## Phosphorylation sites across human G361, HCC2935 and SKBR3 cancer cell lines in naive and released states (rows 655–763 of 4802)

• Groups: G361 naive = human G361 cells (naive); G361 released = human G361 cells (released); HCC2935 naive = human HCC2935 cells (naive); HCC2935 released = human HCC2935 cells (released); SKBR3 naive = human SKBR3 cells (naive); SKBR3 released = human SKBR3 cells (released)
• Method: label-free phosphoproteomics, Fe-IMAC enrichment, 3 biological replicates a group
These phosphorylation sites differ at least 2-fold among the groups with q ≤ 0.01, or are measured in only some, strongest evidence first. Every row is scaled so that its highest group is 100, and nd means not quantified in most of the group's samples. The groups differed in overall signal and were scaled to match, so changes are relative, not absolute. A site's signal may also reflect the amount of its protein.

HDAC4/HDAC9/HDAC5 S266 [P56524]: G361 naive = 86, G361 released = 100, HCC2935 naive = 51, HCC2935 released = 77, SKBR3 naive = 8, SKBR3 released = nd; JPT1 T54 [Q9UK76]: G361 naive = nd, G361 released = 14, HCC2935 naive = 98, HCC2935 released = 100, SKBR3 naive = 40, SKBR3 released = 63; CDK12 S274 and/or S276 [Q9NYV4]: G361 naive = 34, G361 released = 34, HCC2935 naive = 23, HCC2935 released = 15, SKBR3 naive = 100, SKBR3 released = 97; RPL13 S106 [P26373]: G361 naive = nd, G361 released = nd, HCC2935 naive = 14, HCC2935 released = 10, SKBR3 naive = 79, SKBR3 released = 100; NDRG3 S333 [Q9UGV2]: G361 naive = 10, G361 released = 5, HCC2935 naive = 5, HCC2935 released = 19, SKBR3 naive = 100, SKBR3 released = nd; AHNAK S5735 [Q09666]: G361 naive = nd, G361 released = 4, HCC2935 naive = 5, HCC2935 released = 8, SKBR3 naive = 67, SKBR3 released = 100; RBM14 S618 [Q96PK6]: G361 naive = 18, G361 released = 14, HCC2935 naive = 85, HCC2935 released = 100, SKBR3 naive = 24, SKBR3 released = 30; ACBD5 S418 [Q5T8D3]: G361 naive = 15, G361 released = 13, HCC2935 naive = 49, HCC2935 released = 57, SKBR3 naive = 100, SKBR3 released = 73; COBLL1 T275 [Q53SF7]: G361 naive = 4, G361 released = nd, HCC2935 naive = nd, HCC2935 released = 100, SKBR3 naive = nd, SKBR3 released = 33; ENSA/ARPP19 S67 [O43768]: G361 naive = 100, G361 released = 76, HCC2935 naive = 28, HCC2935 released = 59, SKBR3 naive = 8, SKBR3 released = 42; TBRG4 T65 [Q969Z0]: G361 naive = 63, G361 released = 79, HCC2935 naive = 20, HCC2935 released = 13, SKBR3 naive = 70, SKBR3 released = 100; DSG2 S723 [Q14126]: G361 naive = 5, G361 released = nd, HCC2935 naive = 100, HCC2935 released = nd, SKBR3 naive = nd, SKBR3 released = 56; MARK2 S456 [Q7KZI7]: G361 naive = 25, G361 released = 21, HCC2935 naive = 45, HCC2935 released = 44, SKBR3 naive = 100, SKBR3 released = 87; PRKCD T141 [Q05655]: G361 naive = 67, G361 released = 75, HCC2935 naive = 11, HCC2935 released = nd, SKBR3 naive = 100, SKBR3 released = 78; HEXIM2 S29 [Q96MH2]: G361 naive = 29, G361 released = 21, HCC2935 naive = 86, HCC2935 released = 100, SKBR3 naive = 10, SKBR3 released = 17; PGRMC1 S57 [O00264]: G361 naive = 17, G361 released = 13, HCC2935 naive = 35, HCC2935 released = 40, SKBR3 naive = 71, SKBR3 released = 100; JPH1 S469 [Q9HDC5]: G361 naive = 26, G361 released = 22, HCC2935 naive = nd, HCC2935 released = 12, SKBR3 naive = 89, SKBR3 released = 100; EPB41 S92 [P11171]: G361 naive = 94, G361 released = 100, HCC2935 naive = 18, HCC2935 released = 11, SKBR3 naive = nd, SKBR3 released = nd; SHROOM3 S1497 [Q8TF72]: G361 naive = nd, G361 released = 4, HCC2935 naive = 100, HCC2935 released = 56, SKBR3 naive = 60, SKBR3 released = 32; BCAS3 S869 [Q9H6U6]: G361 naive = 65, G361 released = 47, HCC2935 naive = 85, HCC2935 released = 100, SKBR3 naive = 18, SKBR3 released = 12; BCL9L S1017 [Q86UU0]: G361 naive = 17, G361 released = 16, HCC2935 naive = 87, HCC2935 released = 100, SKBR3 naive = 63, SKBR3 released = 97; ZFP36L1 S54 [Q07352]: G361 naive = 18, G361 released = 14, HCC2935 naive = 45, HCC2935 released = 61, SKBR3 naive = 100, SKBR3 released = 96; PPP1R18 S145 [Q6NYC8]: G361 naive = 81, G361 released = 100, HCC2935 naive = 84, HCC2935 released = 92, SKBR3 naive = 20, SKBR3 released = 27; BCL9 S687 [O00512]: G361 naive = 100, G361 released = 73, HCC2935 naive = nd, HCC2935 released = 23, SKBR3 naive = 12, SKBR3 released = 13.
ATP2B1 S1155 [P20020]: G361 naive = 14, G361 released = 11, HCC2935 naive = 70, HCC2935 released = 100, SKBR3 naive = 30, SKBR3 released = 28; PCDH1 S984 [Q08174]: G361 naive = 6, G361 released = 3, HCC2935 naive = 100, HCC2935 released = 82, SKBR3 naive = 63, SKBR3 released = nd; BCL9 T315 [O00512]: G361 naive = 92, G361 released = 100, HCC2935 naive = 29, HCC2935 released = 32, SKBR3 naive = 11, SKBR3 released = nd; PLCG1 S1248 [P19174]: G361 naive = 100, G361 released = 89, HCC2935 naive = 16, HCC2935 released = 28, SKBR3 naive = 46, SKBR3 released = 73; POLR1F S60 [Q3B726]: G361 naive = 100, G361 released = 83, HCC2935 naive = 22, HCC2935 released = 19, SKBR3 naive = 20, SKBR3 released = 41; ZNF185 T289 [O15231]: G361 naive = nd, G361 released = nd, HCC2935 naive = 100, HCC2935 released = 70, SKBR3 naive = nd, SKBR3 released = 11; KRI1 S171 [Q8N9T8]: G361 naive = 100, G361 released = 94, HCC2935 naive = 21, HCC2935 released = 20, SKBR3 naive = 25, SKBR3 released = 27; FOXP4 S554 [Q8IVH2]: G361 naive = 18, G361 released = 23, HCC2935 naive = 96, HCC2935 released = 100, SKBR3 naive = 73, SKBR3 released = 69; LIMA1 S362 [Q9UHB6]: G361 naive = 23, G361 released = 17, HCC2935 naive = 48, HCC2935 released = 45, SKBR3 naive = 96, SKBR3 released = 100; CCNL2 S338 [Q96S94]: G361 naive = 76, G361 released = 95, HCC2935 naive = nd, HCC2935 released = 11, SKBR3 naive = 100, SKBR3 released = 92; SARG S502 [Q9BW04]: G361 naive = nd, G361 released = nd, HCC2935 naive = 100, HCC2935 released = 66, SKBR3 naive = 6, SKBR3 released = 10; PALM S162 [O75781]: G361 naive = 100, G361 released = 90, HCC2935 naive = 14, HCC2935 released = 30, SKBR3 naive = nd, SKBR3 released = nd; CADPS2 S58 [Q86UW7]: G361 naive = nd, G361 released = 7, HCC2935 naive = 83, HCC2935 released = 100, SKBR3 naive = nd, SKBR3 released = 16; PHF2 S899 [O75151]: G361 naive = 18, G361 released = 13, HCC2935 naive = 100, HCC2935 released = 93, SKBR3 naive = 54, SKBR3 released = nd; CAV1 S37 [Q03135]: G361 naive = 15, G361 released = 12, HCC2935 naive = 34, HCC2935 released = 100, SKBR3 naive = nd, SKBR3 released = nd; RPS6KA3 S715 [P51812]: G361 naive = 76, G361 released = 66, HCC2935 naive = 81, HCC2935 released = 100, SKBR3 naive = nd, SKBR3 released = 15; FAM83H S914 [Q6ZRV2]: G361 naive = 26, G361 released = 21, HCC2935 naive = 95, HCC2935 released = 100, SKBR3 naive = 51, SKBR3 released = 72; EPB41L2 S718 [O43491]: G361 naive = 84, G361 released = 100, HCC2935 naive = 8, HCC2935 released = 11, SKBR3 naive = nd, SKBR3 released = nd; SYTL1 S392 [Q8IYJ3]: G361 naive = nd, G361 released = nd, HCC2935 naive = 100, HCC2935 released = 88, SKBR3 naive = 14, SKBR3 released = 19; N4BP1 T242 [O75113]: G361 naive = 28, G361 released = 24, HCC2935 naive = 72, HCC2935 released = 100, SKBR3 naive = 17, SKBR3 released = 22; TOP2B S1413 [Q02880]: G361 naive = 100, G361 released = 64, HCC2935 naive = nd, HCC2935 released = 5, SKBR3 naive = 17, SKBR3 released = 26; PIGB S39 [Q92521]: G361 naive = 66, G361 released = 100, HCC2935 naive = 9, HCC2935 released = nd, SKBR3 naive = 8, SKBR3 released = 11; EIF3J T109 [O75822]: G361 naive = 20, G361 released = 11, HCC2935 naive = 77, HCC2935 released = 100, SKBR3 naive = 40, SKBR3 released = 38; ANLN S927 [Q9NQW6]: G361 naive = 12, G361 released = 15, HCC2935 naive = 93, HCC2935 released = nd, SKBR3 naive = 100, SKBR3 released = 99.
TNKS1BP1 S987 [Q9C0C2]: G361 naive = 8, G361 released = 7, HCC2935 naive = 100, HCC2935 released = 51, SKBR3 naive = nd, SKBR3 released = 43; AHNAK S210 [Q09666]: G361 naive = 5, G361 released = 22, HCC2935 naive = 27, HCC2935 released = 25, SKBR3 naive = 78, SKBR3 released = 100; FRMD6 S544 [Q96NE9]: G361 naive = 45, G361 released = 40, HCC2935 naive = 100, HCC2935 released = 79, SKBR3 naive = 19, SKBR3 released = 48; PLEC S4396 [Q15149]: G361 naive = 16, G361 released = 13, HCC2935 naive = 92, HCC2935 released = 100, SKBR3 naive = 37, SKBR3 released = 42; STK11IP S387 [Q8N1F8]: G361 naive = 26, G361 released = 29, HCC2935 naive = 18, HCC2935 released = 33, SKBR3 naive = 82, SKBR3 released = 100; SPDL1 S515 [Q96EA4]: G361 naive = 10, G361 released = 8, HCC2935 naive = 100, HCC2935 released = 46, SKBR3 naive = nd, SKBR3 released = nd; MAP7 S219 [Q14244]: G361 naive = nd, G361 released = 8, HCC2935 naive = 40, HCC2935 released = 35, SKBR3 naive = 100, SKBR3 released = 83; SLC46A1 S458 [Q96NT5]: G361 naive = nd, G361 released = nd, HCC2935 naive = 81, HCC2935 released = 100, SKBR3 naive = 10, SKBR3 released = nd; CAMK2D S315 [Q13557]: G361 naive = 9, G361 released = 14, HCC2935 naive = nd, HCC2935 released = 61, SKBR3 naive = 80, SKBR3 released = 100; NFIA S287 [Q12857]: G361 naive = 7, G361 released = 12, HCC2935 naive = 18, HCC2935 released = nd, SKBR3 naive = 100, SKBR3 released = 91; MAP7 S183 [Q14244]: G361 naive = 25, G361 released = 18, HCC2935 naive = 54, HCC2935 released = 68, SKBR3 naive = 100, SKBR3 released = 89; COBLL1 T260 [Q53SF7]: G361 naive = 11, G361 released = 5, HCC2935 naive = 69, HCC2935 released = 100, SKBR3 naive = 17, SKBR3 released = 20; DYNC1LI2 S446 [O43237]: G361 naive = 56, G361 released = 59, HCC2935 naive = 95, HCC2935 released = 100, SKBR3 naive = 21, SKBR3 released = 15; CERT1 S123 [Q9Y5P4]: G361 naive = nd, G361 released = 22, HCC2935 naive = 88, HCC2935 released = 100, SKBR3 naive = 12, SKBR3 released = 16; TTYH3 S437 [Q9C0H2]: G361 naive = 100, G361 released = 94, HCC2935 naive = 15, HCC2935 released = 14, SKBR3 naive = nd, SKBR3 released = nd; FRMD4A S694 [Q9P2Q2]: G361 naive = 100, G361 released = 84, HCC2935 naive = nd, HCC2935 released = nd, SKBR3 naive = 17, SKBR3 released = 14; STK17A S28 [Q9UEE5]: G361 naive = 57, G361 released = 60, HCC2935 naive = 100, HCC2935 released = nd, SKBR3 naive = 10, SKBR3 released = 18; SASH1 S743 [O94885]: G361 naive = 37, G361 released = 19, HCC2935 naive = nd, HCC2935 released = 12, SKBR3 naive = 50, SKBR3 released = 100; AGPS S65 [O00116]: G361 naive = 100, G361 released = 78, HCC2935 naive = 47, HCC2935 released = nd, SKBR3 naive = 16, SKBR3 released = 13; IRF2BPL S334 [Q9H1B7]: G361 naive = 12, G361 released = 12, HCC2935 naive = 100, HCC2935 released = 90, SKBR3 naive = 18, SKBR3 released = 14; PHKA2 S1015 [P46019]: G361 naive = nd, G361 released = nd, HCC2935 naive = 8, HCC2935 released = 18, SKBR3 naive = 55, SKBR3 released = 100; MYO1E/MYO1F S736 [Q12965]: G361 naive = 69, G361 released = 61, HCC2935 naive = 93, HCC2935 released = 100, SKBR3 naive = 11, SKBR3 released = 13; MACO1 S305 [Q8N5G2]: G361 naive = 9, G361 released = nd, HCC2935 naive = 28, HCC2935 released = 27, SKBR3 naive = 100, SKBR3 released = 60; CNDP2 S58 [Q96KP4]: G361 naive = nd, G361 released = 7, HCC2935 naive = nd, HCC2935 released = 9, SKBR3 naive = nd, SKBR3 released = 100.
TOP2A S1374 [P11388]: G361 naive = 16, G361 released = 11, HCC2935 naive = 58, HCC2935 released = 35, SKBR3 naive = 81, SKBR3 released = 100; MIB2 S251 [Q96AX9]: G361 naive = nd, G361 released = 22, HCC2935 naive = 12, HCC2935 released = 14, SKBR3 naive = 96, SKBR3 released = 100; AHNAK S5400 [Q09666]: G361 naive = 6, G361 released = 4, HCC2935 naive = 2, HCC2935 released = nd, SKBR3 naive = 48, SKBR3 released = 100; RPL21 T124 [P46778]: G361 naive = 100, G361 released = nd, HCC2935 naive = nd, HCC2935 released = nd, SKBR3 naive = 12, SKBR3 released = 12; LIN54 S310 [Q6MZP7]: G361 naive = 22, G361 released = 16, HCC2935 naive = 47, HCC2935 released = 44, SKBR3 naive = 100, SKBR3 released = 94; FAM83H S1098 [Q6ZRV2]: G361 naive = nd, G361 released = 4, HCC2935 naive = 78, HCC2935 released = 100, SKBR3 naive = 43, SKBR3 released = 23; TJP2 S966 [Q9UDY2]: G361 naive = 3, G361 released = 6, HCC2935 naive = 75, HCC2935 released = 100, SKBR3 naive = 21, SKBR3 released = 8; BCKDHA S337 [P12694]: G361 naive = 23, G361 released = 15, HCC2935 naive = 31, HCC2935 released = 37, SKBR3 naive = 100, SKBR3 released = 75; AFDN S1275 [P55196]: G361 naive = 11, G361 released = 21, HCC2935 naive = 94, HCC2935 released = 100, SKBR3 naive = 76, SKBR3 released = 66; FLNA S1084 [P21333]: G361 naive = 76, G361 released = 59, HCC2935 naive = 100, HCC2935 released = 96, SKBR3 naive = 19, SKBR3 released = 25; TLE3 S203 [Q04726]: G361 naive = 23, G361 released = 20, HCC2935 naive = 98, HCC2935 released = 100, SKBR3 naive = 78, SKBR3 released = 91; PDE4A/PDE4D/PDE4B/… S190 [P27815]: G361 naive = 5, G361 released = nd, HCC2935 naive = nd, HCC2935 released = nd, SKBR3 naive = 46, SKBR3 released = 100; EIF3A S584 [Q14152]: G361 naive = 23, G361 released = 20, HCC2935 naive = 99, HCC2935 released = 100, SKBR3 naive = 27, SKBR3 released = 40; CLDN3 S199 [O15551]: G361 naive = nd, G361 released = nd, HCC2935 naive = 13, HCC2935 released = nd, SKBR3 naive = 100, SKBR3 released = 50; IFI16 S153 [Q16666]: G361 naive = 91, G361 released = 100, HCC2935 naive = 12, HCC2935 released = 19, SKBR3 naive = nd, SKBR3 released = nd; NHERF1 S290 [O14745]: G361 naive = 14, G361 released = 14, HCC2935 naive = 20, HCC2935 released = 21, SKBR3 naive = 100, SKBR3 released = 78; LRRC1 T480 [Q9BTT6]: G361 naive = 20, G361 released = 13, HCC2935 naive = 20, HCC2935 released = 18, SKBR3 naive = 85, SKBR3 released = 100; TANC2 S1545 [Q9HCD6]: G361 naive = 18, G361 released = nd, HCC2935 naive = 100, HCC2935 released = 68, SKBR3 naive = 66, SKBR3 released = 45; TRAF4 S426 [Q9BUZ4]: G361 naive = 26, G361 released = 20, HCC2935 naive = 31, HCC2935 released = 29, SKBR3 naive = 100, SKBR3 released = 87; Uncharacterized protein FLJ45252 (Q6ZSR9 S300): G361 naive = 17, G361 released = 17, HCC2935 naive = 100, HCC2935 released = 89, SKBR3 naive = 30, SKBR3 released = 35; BIN1 S298 [O00499]: G361 naive = 15, G361 released = 12, HCC2935 naive = 100, HCC2935 released = 86, SKBR3 naive = nd, SKBR3 released = 7; HDAC4/HDAC9/HDAC5 S246 [P56524]: G361 naive = 100, G361 released = 98, HCC2935 naive = 56, HCC2935 released = 67, SKBR3 naive = 16, SKBR3 released = 21; PLEKHA5 S885 [Q9HAU0]: G361 naive = nd, G361 released = 100, HCC2935 naive = nd, HCC2935 released = nd, SKBR3 naive = 10, SKBR3 released = 6; NHERF1 S280 [O14745]: G361 naive = 12, G361 released = 17, HCC2935 naive = 26, HCC2935 released = 24, SKBR3 naive = 100, SKBR3 released = 73.
ZFHX3 S2795 [Q15911]: G361 naive = 32, G361 released = 38, HCC2935 naive = 96, HCC2935 released = 100, SKBR3 naive = 19, SKBR3 released = 27; RABEP2 S193 [Q9H5N1]: G361 naive = 8, G361 released = 5, HCC2935 naive = 26, HCC2935 released = 30, SKBR3 naive = 81, SKBR3 released = 100; PPP1R13B S681 [Q96KQ4]: G361 naive = 9, G361 released = nd, HCC2935 naive = 100, HCC2935 released = nd, SKBR3 naive = 26, SKBR3 released = 16; SIPA1L3 S1364 [O60292]: G361 naive = 21, G361 released = 24, HCC2935 naive = 100, HCC2935 released = 99, SKBR3 naive = 38, SKBR3 released = 45; EEIG1 S251 [Q5T9C2]: G361 naive = 20, G361 released = 19, HCC2935 naive = 58, HCC2935 released = 76, SKBR3 naive = 100, SKBR3 released = 89; JPH1 S165 [Q9HDC5]: G361 naive = 14, G361 released = 15, HCC2935 naive = 9, HCC2935 released = 14, SKBR3 naive = 100, SKBR3 released = 98; HSP90AB1 S452 [P08238]: G361 naive = 13, G361 released = nd, HCC2935 naive = nd, HCC2935 released = nd, SKBR3 naive = 78, SKBR3 released = 100; RAI14 S318 [Q9P0K7]: G361 naive = 33, G361 released = 30, HCC2935 naive = 100, HCC2935 released = 80, SKBR3 naive = 40, SKBR3 released = 15; ARHGEF11 S1413 [O15085]: G361 naive = 100, G361 released = 78, HCC2935 naive = 28, HCC2935 released = 32, SKBR3 naive = 20, SKBR3 released = 21; TGFB1I1 S141 [O43294]: G361 naive = 100, G361 released = 77, HCC2935 naive = 7, HCC2935 released = 13, SKBR3 naive = nd, SKBR3 released = nd; CARMIL1 S968 [Q5VZK9]: G361 naive = 14, G361 released = nd, HCC2935 naive = 44, HCC2935 released = 73, SKBR3 naive = 100, SKBR3 released = 77; CEP170B S421 [Q9Y4F5]: G361 naive = 42, G361 released = 37, HCC2935 naive = 97, HCC2935 released = 100, SKBR3 naive = 21, SKBR3 released = 22; PFKFB3 S461 [Q16875]: G361 naive = 16, G361 released = 18, HCC2935 naive = 53, HCC2935 released = 87, SKBR3 naive = 71, SKBR3 released = 100.